Human plasma metabolites before, immediately after and 3 h after sprint-interval cycling

Untrained men performed six 30-second all-out cycling sprints against a fixed resistance, with 4-minute recovery periods between bouts. This is a brief, near-maximal effort that relies heavily on anaerobic glycolysis. Blood plasma was sampled before the session, immediately after it and 3 hours later, and analysed by untargeted HILIC LC-MS. All sessions took place before any training program.

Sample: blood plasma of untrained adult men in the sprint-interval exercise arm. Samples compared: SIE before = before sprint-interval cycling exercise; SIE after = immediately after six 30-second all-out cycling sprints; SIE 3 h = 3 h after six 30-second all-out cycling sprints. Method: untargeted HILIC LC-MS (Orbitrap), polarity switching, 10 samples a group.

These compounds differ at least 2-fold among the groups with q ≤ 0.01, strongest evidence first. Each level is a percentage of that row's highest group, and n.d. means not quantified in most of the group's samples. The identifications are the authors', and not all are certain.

Lactic acid: SIE before = 10, SIE after = 100, SIE 3 h = 10
Pantothenic acid: SIE before = 17, SIE after = 100, SIE 3 h = 21
Malic acid: SIE before = 28, SIE after = 100, SIE 3 h = 22
2-Oxobutyric acid: SIE before = 54, SIE after = 23, SIE 3 h = 100
Hydroxyphenyllactic acid: SIE before = 61, SIE after = 26, SIE 3 h = 100
Succinic acid: SIE before = 35, SIE after = 100, SIE 3 h = 32
Pseudouridine: SIE before = 100, SIE after = 37, SIE 3 h = 100
Pyruvic acid: SIE before = 37, SIE after = 100, SIE 3 h = 32
FA 17:1: SIE before = 23, SIE after = 24, SIE 3 h = 100
FA 20:1: SIE before = 27, SIE after = 21, SIE 3 h = 100
Xanthine: SIE before = 29, SIE after = 82, SIE 3 h = 100
Taurochenodeoxycholic acid: SIE before = 68, SIE after = 100, SIE 3 h = 19
Oleic acid: SIE before = 31, SIE after = 27, SIE 3 h = 100
Myristic acid: SIE before = 31, SIE after = 32, SIE 3 h = 100
Arachidonic acid: SIE before = 40, SIE after = 41, SIE 3 h = 100
4-Hydroxybutyric acid: SIE before = 44, SIE after = 57, SIE 3 h = 100
Docosahexaenoic acid: SIE before = 41, SIE after = 41, SIE 3 h = 100
CAR 2:0: SIE before = 47, SIE after = 100, SIE 3 h = 95
3-Hydroxybutyric acid: SIE before = 24, SIE after = 47, SIE 3 h = 100
Maltol sulfate: SIE before = 100, SIE after = 83, SIE 3 h = 39
Methylmalonic acid: SIE before = 36, SIE after = 100, SIE 3 h = 46
Glycochenodeoxycholic acid: SIE before = 99, SIE after = 100, SIE 3 h = 30
Glycocholic acid: SIE before = 100, SIE after = 73, SIE 3 h = 30
CAR 10:0: SIE before = 72, SIE after = 34, SIE 3 h = 100
FA 17:0: SIE before = 40, SIE after = 40, SIE 3 h = 100
FA 20:2: SIE before = 35, SIE after = 34, SIE 3 h = 100
CAR 8:0: SIE before = 74, SIE after = 41, SIE 3 h = 100
Lidocaine: SIE before = 22, SIE after = 100, SIE 3 h = 77
CAR 6:0: SIE before = 74, SIE after = 49, SIE 3 h = 100
Glycerophosphocholine: SIE before = 53, SIE after = 100, SIE 3 h = 44
Decanoic acid: SIE before = 44, SIE after = 41, SIE 3 h = 100
Nicotinamide: SIE before = 53, SIE after = 100, SIE 3 h = 43

Lactic, pyruvic, malic and succinic acid peak immediately after the sprints, and lactate is back near its starting level by 3 hours, as expected from intense glycolytic flux. Xanthine rises after exercise and stays high, consistent with purine breakdown from rapid ATP turnover. Free long-chain fatty acids and 3-hydroxybutyric acid are highest at 3 hours, when the body is recovering and has gone several hours without food.